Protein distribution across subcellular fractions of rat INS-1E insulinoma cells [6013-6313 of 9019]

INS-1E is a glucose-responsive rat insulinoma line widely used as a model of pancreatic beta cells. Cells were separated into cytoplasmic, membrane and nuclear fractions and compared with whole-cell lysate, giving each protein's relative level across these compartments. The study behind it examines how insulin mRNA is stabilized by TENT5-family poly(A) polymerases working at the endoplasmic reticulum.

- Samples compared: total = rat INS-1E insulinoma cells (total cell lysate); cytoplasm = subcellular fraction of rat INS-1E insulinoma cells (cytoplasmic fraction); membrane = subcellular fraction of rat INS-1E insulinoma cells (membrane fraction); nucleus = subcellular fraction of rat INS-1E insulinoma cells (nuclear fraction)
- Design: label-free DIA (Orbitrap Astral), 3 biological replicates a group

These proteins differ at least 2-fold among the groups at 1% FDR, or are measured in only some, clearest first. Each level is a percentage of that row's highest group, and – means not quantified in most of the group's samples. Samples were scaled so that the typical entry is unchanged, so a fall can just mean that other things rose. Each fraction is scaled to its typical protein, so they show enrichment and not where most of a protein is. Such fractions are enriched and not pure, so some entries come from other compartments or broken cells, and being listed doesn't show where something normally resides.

Gene	Name	total	cytoplasm	membrane	nucleus
Trpc4ap	Transient receptor potential cation channel, subfamily C, member 4 associated protein	42	100	26	28
Trpm7	Transient receptor potential cation channel subfamily M member 7	27	–	41	100
Rpl14	Large ribosomal subunit protein eL14	32	20	43	100
Herc3	HECT and RLD domain containing E3 ubiquitin protein ligase 3	42	100	19	27
Alg9	Mannosyltransferase	42	25	100	25
Tpmt	Thiopurine S-methyltransferase	27	100	–	–
Tmem184b	Transmembrane protein 184B	35	–	100	25
Topbp1	DNA topoisomerase II binding protein 1	40	19	100	41
Cstpp1	Centriolar satellite-associated tubulin polyglutamylase complex regulator 1	26	27	41	100
Tor2a	Torsin-2A	37	–	100	36
Mrpl16	Large ribosomal subunit protein uL16m	40	–	100	37
Ppp4r3a	SMEK homolog 1	73	52	100	24
Prxl2a	Peroxiredoxin-like 2A	63	–	100	24
Nap1l5	Nucleosome assembly protein 1-like 5	17	100	–	–
Tlcd3b	TLC domain containing 3B	26	–	100	15
Pgpep1	Pyroglutamyl-peptidase 1	29	100	–	–
Snrpd2	snRNP core protein D2	30	48	21	100
Rpl3	Large ribosomal subunit protein uL3	37	21	44	100
Afg1l	AFG1-like ATPase	36	–	100	16
Camk2d	calcium/calmodulin-dependent protein kinase	45	25	100	35
Atp2c2	Calcium-transporting ATPase type 2C member 2	47	25	100	58
Uqcc1	Ubiquinol-cytochrome c reductase complex assembly factor 1	36	–	100	64
Tm7sf2	Delta(14)-sterol reductase TM7SF2	36	–	78	100
Rpl27a	Large ribosomal subunit protein uL15	29	22	36	100
Ccnl2	Cyclin-L2	22	–	41	100
Zfp449	Zinc finger protein 449	19	–	24	100
Iqsec3	IQ motif and SEC7 domain-containing protein 3	41	100	14	15
Fam210a	Protein FAM210A	73	–	100	25
Pmf1	Polyamine-modulated factor 1	23	57	11	100
Tnks	Poly [ADP-ribose] polymerase	49	92	26	100
Kif2c	Kinesin-like protein	45	20	100	38
Fam83f	Family with sequence similarity 83, member F	22	–	30	100
Nat8f4	N-acetyltransferase 8 (GCN5-related) family member 4	34	–	100	29
Ccdc25	Coiled-coil domain-containing protein 25	34	100	–	–
Pias1	Protein inhibitor of activated STAT, 1	52	16	100	55
B3gnt3	Hexosyltransferase	23	–	41	100
Maea	E3 ubiquitin-protein transferase MAEA	52	100	34	27
Gtpbp3	5-taurinomethyluridine-[tRNA] synthase subunit GTPB3, mitochondrial	50	–	100	25
Prrc2a	Proline-rich coiled-coil 2A	42	25	100	48
Rpl18a	Large ribosomal subunit protein eL20	41	20	45	100
H2az1	Histone H2A.Z	34	92	25	100
Tmem230	Transmembrane protein 230	42	–	100	24
Eef1b2	Elongation factor 1-beta	50	95	100	21
Spty2d1	Protein SPT2 homolog	38	–	100	30
Cacna1c	Voltage-dependent L-type calcium channel subunit alpha	27	–	44	100
Heatr3	HEAT repeat-containing protein 3	58	100	33	28
Lpcat2	Lysophosphatidylcholine acyltransferase 2	40	–	100	27
Pcsk5	Proprotein convertase subtilisin/kexin type 5	25	–	38	100
Fam162a	Protein FAM162A	71	–	100	36
Man1b1	Endoplasmic reticulum mannosyl-oligosaccharide 1,2-alpha-mannosidase	43	–	100	29
Emilin1	Elastin microfibril interfacer 1	38	100	9	18
Crebrf	CREB3 regulatory factor	17	–	39	100
Zranb2	Zinc finger Ran-binding domain-containing protein 2	44	28	53	100
Dgke	Diacylglycerol kinase	38	–	100	28
Poc1a	POC1 centriolar protein homolog A	16	–	–	100
Zfp248	Zinc finger protein 248	12	–	–	100
Nfya	Nuclear transcription factor Y subunit alpha	39	41	22	100
Amfr	E3 ubiquitin-protein ligase AMFR	37	–	100	33
Ghitm	Growth hormone-inducible transmembrane protein	33	–	42	100
Cep152	Centrosomal protein 152	39	100	16	34
Steap2	STEAP2 metalloreductase	15	–	100	–
Rpl35	Large ribosomal subunit protein uL29	27	19	36	100
Rpl19	Large ribosomal subunit protein eL19	43	20	63	100
Sra1	Steroid receptor RNA activator 1	23	100	–	–
Polr1b	DNA-directed RNA polymerase subunit beta	41	23	100	23
Rwdd2b	RWD domain-containing protein	48	100	23	–
Ovol2	Ovo-like zinc finger 2	25	–	48	100
Dlgap4	DLG associated protein 4	34	80	29	100
Mrps34	SplA/ryanodine receptor domain and SOCS box containing 3	40	–	100	38
Vamp4	Vesicle-associated membrane protein 4	70	24	100	48
Serac1	Protein SERAC1	38	21	100	46
Mettl15	12S rRNA N(4)-cytidine methyltransferase METTL15	38	–	100	25
Rbbp5	Retinoblastoma-binding protein 5	62	25	100	49
Zfp933	Zinc finger protein 933	18	–	9	100
Kmt2b	Histone-lysine N-methyltransferase 2B	32	–	73	100
Vezt	Vezatin	43	–	100	36
Bcat2	Branched-chain-amino-acid aminotransferase, mitochondrial	65	–	100	21
Apoo	MICOS complex subunit	59	–	100	29
Chml	Rab proteins geranylgeranyltransferase component A	32	100	9	–
Atp6v1g1	V-type proton ATPase subunit G	44	100	24	29
Cd55	CD55 molecule (Cromer blood group)	18	–	21	100
Ap2s1	AP-2 complex subunit sigma	23	33	28	100
Tor3a	Torsin-3A	42	–	100	22
Zfyve1	Zinc finger FYVE domain-containing protein 1	47	25	100	29
Tmem65	Transmembrane protein 65	49	–	100	24
Twf2	Twinfilin actin-binding protein 2	36	100	–	20
Dad1	Dolichyl-diphosphooligosaccharide--protein glycosyltransferase subunit DAD1	39	–	100	35
Sf3b2	Splicing factor 3b, subunit 2	41	25	92	100
Lrrc1	Leucine-rich repeat-containing protein 1	40	20	75	100
Wtip	WT1 interacting protein	40	74	20	100
Ccdc92b	Coiled-coil domain containing 92B	41	100	26	43
Stox2	Storkhead box 2	23	25	27	100
Pdx1	Pancreas/duodenum homeobox protein 1	63	100	86	25
Pigu	GPI-anchor transamidase component PIGU	32	–	100	21
Arf5	ADP-ribosylation factor 5	65	100	20	20
Grb14	Growth factor receptor bound protein 14	73	100	23	32
Lrrc8a	Volume-regulated anion channel subunit LRRC8A	41	14	100	83
Zmat3	Zinc finger matrin-type protein 3	51	24	100	55
Sgf29	SAGA-associated factor 29	47	23	100	42
Bles03	UPF0696 protein C11orf68 homolog	31	100	–	–
Mgrn1	E3 ubiquitin-protein ligase MGRN1	56	22	100	72
Ube3b	Ubiquitin-protein ligase E3B	57	100	25	22
Trit1	tRNA dimethylallyltransferase	59	100	97	26
Ap5z1	Adaptor related protein complex 5 subunit zeta 1	60	100	49	26
Itch	E3 ubiquitin-protein ligase	30	26	30	100
Ppp1r10	Serine/threonine-protein phosphatase 1 regulatory subunit 10	37	13	98	100
Cox17	Cytochrome c oxidase copper chaperone COX17	17	–	22	100
Cisd3	CDGSH iron sulfur domain 3	39	–	100	16
Mtm1	Myotubularin	44	100	26	44
Tbrg1	Transforming growth factor beta regulator 1	47	26	68	100
Mycl	MYCL proto-oncogene, bHLH transcription factor	12	–	–	100
Mcur1	Mitochondrial calcium uniporter regulator 1	54	–	100	26
Atad5	ATPase family AAA domain-containing protein 5	27	–	79	100
Zfp428	Zinc finger protein 428	28	64	18	100
C20h6orf136	Similar to human chromosome 6 open reading frame 136	37	–	100	25
Zfp768	Zinc finger protein 768	49	18	73	100
Mrps25	Small ribosomal subunit protein mS25	37	–	100	33
Rpl5	Large ribosomal subunit protein uL18	43	21	39	100
Trmt10c	tRNA methyltransferase 10 homolog C	33	–	100	63
Klhl22	Kelch-like protein 22	51	100	27	59
Cdkn2c	Cyclin-dependent kinase 4 inhibitor C	21	100	–	–
Clec16a	C-type lectin domain containing 16A	47	50	100	24
Dnajc22	DnaJ homolog subfamily C member 22	36	–	100	25
Ppp3r1	Calcineurin subunit B type 1	80	100	–	26
Erlin2	Erlin-2	37	–	100	42
Gna12	Guanine nucleotide-binding protein subunit alpha-12	45	–	100	26
Bpgm	Phosphoglycerate mutase	33	100	–	–
Foxp4	Forkhead box P4	48	24	100	34
Cadm2	Cell adhesion molecule 2	19	–	16	100
Plpp2	Phospholipid phosphatase 2	16	–	21	100
Nrbp2	Nuclear receptor-binding protein 2	49	100	12	–
Kif4a	Kinesin family member 4A	50	27	100	26
Stau1	Double-stranded RNA-binding protein Staufen homolog 1	50	24	68	100
Eml5	EMAP like 5	29	23	36	100
Ccdc12	Coiled-coil domain containing 12	29	24	38	100
Dcp1a	5'-(N(7)-methylguanosine 5'-triphospho)-[mRNA] hydrolase	42	60	24	100
Med15	Mediator of RNA polymerase II transcription subunit 15	60	23	100	83
Epha2	Ephrin type-A receptor 2	24	–	28	100
Dnajc30	DnaJ homolog subfamily C member 30, mitochondrial	24	–	43	100
Arih2	E3 ubiquitin-protein ligase ARIH2	32	100	–	–
Egfl7	Epidermal growth factor-like protein 7	23	–	34	100
Cnpy4	Canopy FGF signaling regulator 4	43	–	100	15
Rabl2	RAB, member of RAS oncogene family like 2	34	100	–	24
Rpl15	Large ribosomal subunit protein eL15	39	24	52	100
Efhc1	EF-hand domain containing 1	60	100	29	27
Socs7	Suppressor of cytokine signaling 7	44	100	16	50
Tmem131	Transmembrane protein 131	34	–	100	29
Taf11	Transcription initiation factor TFIID subunit 11	31	20	63	100
Mrm2	rRNA methyltransferase 2, mitochondrial	38	–	100	19
Rnft2	Ring finger protein, transmembrane 2	21	–	100	24
Tnfaip3	Tumor necrosis factor alpha-induced protein 3	33	100	24	46
Syne4	Nesprin-4	12	–	18	100
Fubp1	Far upstream element-binding protein 1	77	98	100	24
Mlf2	Myeloid leukemia factor 2	75	100	25	42
Vps72	Vacuolar protein sorting-associated protein 72 homolog	34	15	100	43
Ccdc112	Coiled-coil domain containing 112	31	–	48	100
Ptbp3	Polypyrimidine tract-binding protein 3	55	25	100	91
Slc35b1	Solute carrier family 35 member B1	39	–	100	30
Bloc1s4	Biogenesis of lysosomal organelles complex 1 subunit 4	50	100	25	13
Bub1b	BUB1 mitotic checkpoint serine/threonine kinase B	45	100	19	23
Zdhhc18	Palmitoyltransferase ZDHHC18	19	–	32	100
Pafah2	Platelet-activating factor acetylhydrolase 2, cytoplasmic	92	100	54	25
Nfkbie	NF-kappa-B inhibitor epsilon	42	100	–	13
Isg20l2	Interferon-stimulated 20 kDa exonuclease-like 2	23	–	43	100
Edem2	alpha-1,2-Mannosidase	48	–	100	29
Dnajc27	DnaJ homolog subfamily C member 27	34	100	–	21
Mgst1	Microsomal glutathione S-transferase 1	38	–	100	39
P4htm	Transmembrane prolyl 4-hydroxylase	55	–	100	26
Bicral	BICRA like chromatin remodeling complex associated protein	25	–	42	100
Il1r1	Interleukin-1 receptor type 1	69	22	81	100
Prcc	Proline rich mitotic checkpoint control factor	46	26	100	25
Rad54l2	RAD54 like 2	50	100	24	30
ENSRNOG00000065440	Uncharacterized protein	21	–	18	100
Tial1	Nucleolysin TIAR	33	24	33	100
Aggf1	Angiogenic factor with G patch and FHA domains 1	30	25	41	100
Spag5	Sperm associated antigen 5	28	30	34	100
Mark2	Serine/threonine-protein kinase MARK2	29	25	44	100
Abcd3	ATP-binding cassette sub-family D member 3	38	–	100	45
Mxd4	Max dimerization protein 4	14	–	22	100
Sars2	Serine--tRNA ligase, mitochondrial	58	–	100	28
Ephx1	Epoxide hydrolase 1	66	–	100	28
Ap3b1	AP-3 complex subunit beta	54	100	76	26
Stmn3	Stathmin	63	46	100	24
Mrps18c	Glycerol-3-phosphate acyltransferase 3	37	15	100	10
Foxj2	Forkhead box J2	83	100	52	21
Slc25a51	Mitochondrial nicotinamide adenine dinucleotide transporter SLC25A51	35	–	100	63
Med8	Mediator of RNA polymerase II transcription subunit 8	38	15	100	57
B4galt5	Beta-1,4-galactosyltransferase	35	–	58	100
Bard1	BRCA1-associated RING domain protein 1	24	–	43	100
Zkscan8	Zinc finger with KRAB and SCAN domains 8	21	–	28	100
Smug1	Single-strand selective monofunctional uracil-DNA glycosylase	29	100	–	–
Scap	Sterol regulatory element-binding protein cleavage-activating protein	36	–	100	27
Tmem161b	Transmembrane protein 161B	38	–	100	24
Pnpla6	Patatin-like phospholipase domain containing 6	36	–	99	100
Zc3h7a	Zinc finger CCCH type containing 7 A	58	27	100	87
Dcaf15	DDB1 and CUL4 associated factor 15	66	100	18	19
Ptp4a3	Protein tyrosine phosphatase type IVA 3	21	–	36	100
Cnot7	poly(A)-specific ribonuclease	57	25	99	100
Car15	carbonic anhydrase	19	–	–	100
Lyrm1	LYR motif-containing protein 1	67	–	100	15
Fads6	Fatty acid desaturase 6	37	–	100	26
Prpf18	Pre-mRNA-splicing factor 18	32	25	30	100
Katnbl1	Katanin regulatory subunit B1 like 1	40	100	14	–
Pdxkl1	Pyridoxal kinase	19	100	–	–
Slc25a10	Mitochondrial dicarboxylate carrier	38	–	100	27
Zbtb24	Zinc finger and BTB domain-containing protein 24	17	–	18	100
Fem1b	Protein fem-1 homolog B	48	100	27	59
Impa2	Inositol monophosphatase 2	29	100	–	–
Nkx6-1	Homeobox protein Nkx-6.1	80	82	100	27
Vps8	VPS8 subunit of CORVET complex	64	100	55	25
Tmem231	Transmembrane protein 231	26	–	41	100
Gramd2b	GRAM domain-containing protein 2B	38	–	100	84
Gramd4	GRAM domain-containing protein 4	32	–	100	26
Mrps5	Small ribosomal subunit protein uS5m	35	–	100	48
Dync2i2	Cytoplasmic dynein 2 intermediate chain 2	40	100	27	21
Zdhhc16	Palmitoyltransferase	30	–	100	17
C10h17orf75	Similar to human chromosome 17 open reading frame 75	55	36	100	29
Tpst2	Protein-tyrosine sulfotransferase	45	–	100	28
Mtg2	Mitochondrial ribosome-associated GTPase 2	38	–	100	23
Abcg1	ATP binding cassette subfamily G member 1	37	–	100	55
Calcoco1	Calcium-binding and coiled-coil domain-containing protein 1	52	100	22	55
Snx14	Sorting nexin 14	36	–	100	26
Tti2	TELO2-interacting protein 2	47	100	27	27
Mtrr	Methionine synthase reductase	26	100	–	–
Mboat1	Membrane bound O-acyltransferase domain containing 1	29	–	100	28
Dap3	Small ribosomal subunit protein mS29	39	–	100	59
Tssc4	U5 small nuclear ribonucleoprotein TSSC4	32	100	20	33
Macir	Macrophage immunometabolism regulator	41	100	19	35
Zfp709	Zinc finger protein 709	18	–	25	100
Antkmt	Adenine nucleotide translocase lysine methyltransferase	35	–	100	24
Pcid2	PCI domain-containing protein 2	25	30	27	100
Tapbp	TAP binding protein	49	–	100	39
Ttc21b	Tetratricopeptide repeat domain 21B	47	28	100	32
Zfp644	Zinc finger protein 644	29	–	45	100
Arhgap23	Rho GTPase activating protein 23	27	36	25	100
Cep85	Centrosomal protein 85	53	100	21	64
Rack1	Small ribosomal subunit protein RACK1	46	27	47	100
Ophn1	Oligophrenin-1	62	100	59	26
C9h2orf69	Similar to human chromosome 2 open reading frame 69	44	100	16	21
Mapda	Adenosine deaminase-like	29	100	–	–
Mrps33	Small ribosomal subunit protein mS33	38	–	100	35
Chka	Choline kinase alpha	35	100	–	–
Dda1	DET1- and DDB1-associated protein 1	57	100	35	29
Cox7c	Cytochrome c oxidase subunit 7C, mitochondrial	32	14	50	100
Prorsd1	PrdX deacylase domain-containing protein 1	27	100	–	–
Slc10a7	Sodium/bile acid cotransporter 7	37	–	100	23
Rplp2	Large ribosomal subunit protein P2	20	41	41	100
Adck2	NADH:ubiquinone oxidoreductase subunit B2	43	–	100	28
Cln8	Protein CLN8	38	–	100	19
Mrpl45	Large ribosomal subunit protein mL45	41	–	100	35
Actl6a	Actin-like protein 6A	33	26	36	100
Ccdc149	Coiled-coil domain containing 149	42	38	100	28
Gatb	Glutamyl-tRNA(Gln) amidotransferase subunit B, mitochondrial	58	–	100	26
Clint1	Clathrin interactor 1	37	22	33	100
Babam1	BRISC and BRCA1-A complex member 1	44	100	33	26
Herpud2	Homocysteine-responsive endoplasmic reticulum-resident ubiquitin-like domain member 2 protein	58	–	100	20
Zfp329	Zinc finger protein 329	18	–	–	100
Fgfr1op2	FGFR1 oncogene partner 2 homolog	39	20	100	20
Sgk3	Serine/threonine-protein kinase Sgk3	28	100	–	15
Cst6	Cystatin E/M	78	18	100	33
Ep300	histone acetyltransferase	50	36	100	26
Celf6	CUGBP, Elav-like family member 6	26	24	43	100
Zfp182	Zinc finger protein 182	19	–	26	100
Nek2	Serine/threonine-protein kinase Nek2	20	16	11	100
Ctdsp1	protein-serine/threonine phosphatase	18	–	27	100
Fis1	Mitochondrial fission 1 protein	100	79	68	18
Qser1	Glutamine and serine rich 1	52	34	100	29
Cep72	Centrosomal protein of 72 kDa	25	33	22	100
Rps15	Small ribosomal subunit protein uS19	59	23	50	100
Fance	FA complementation group E	32	26	27	100
Kcnk6	Potassium channel subfamily K member 6	70	12	100	40
Pign	GPI ethanolamine phosphate transferase 1	46	–	100	29
Arhgef3	Rho guanine nucleotide exchange factor 3	34	37	27	100
Psrc1	Proline/serine-rich coiled-coil protein 1	47	27	100	17
Tep1	Telomerase protein component 1	61	100	–	24
Ccdc88c	Coiled-coil domain containing 88C	37	100	21	75
Acbd5	Acyl-CoA-binding domain-containing protein 5	46	–	100	31
Kiaa1328	KIAA1328 homolog	19	–	18	100
Six3	SIX homeobox 3	52	25	100	95
Katnip	Katanin interacting protein	58	100	24	44
Nnmt	Nicotinamide N-methyltransferase	30	100	–	–
Copz2	Coatomer subunit zeta	56	40	100	23
Paqr3	Progestin and adipoQ receptor family member 3	41	–	100	24
Baiap3	BAI1-associated protein 3	33	22	44	100
Basp1	Brain abundant, membrane attached signal protein 1	25	20	62	100
Ralgdsl3	Ral guanine nucleotide dissociation stimulator like 3	29	100	–	–
Hddc3	Guanosine-3',5'-bis(diphosphate) 3'-pyrophosphohydrolase MESH1	29	100	–	–
Mfsd10	Major facilitator superfamily domain-containing protein 10	47	–	100	37
Larp4	La ribonucleoprotein 4	45	23	70	100
Msh2	DNA mismatch repair protein	63	51	100	27
Lysmd3	LysM and putative peptidoglycan-binding domain-containing protein 3	52	–	100	23
Hus1	Checkpoint protein	54	100	42	28
Bbs5	Bardet-Biedl syndrome 5 protein homolog	60	90	100	26
Znf354b	Zinc finger protein 454	20	–	–	100
Anln	Anillin, actin binding protein	68	64	100	25
Mast3	non-specific serine/threonine protein kinase	45	100	29	31
Ranbp17	RAN binding protein 17	43	100	25	52
Golph3l	Golgi phosphoprotein 3-like	83	39	100	27
Bysl	Bystin	45	100	31	84
Clock	Circadian locomoter output cycles protein kaput	46	30	72	100
Mblac1	Metallo-beta-lactamase domain-containing protein 1	16	100	–	–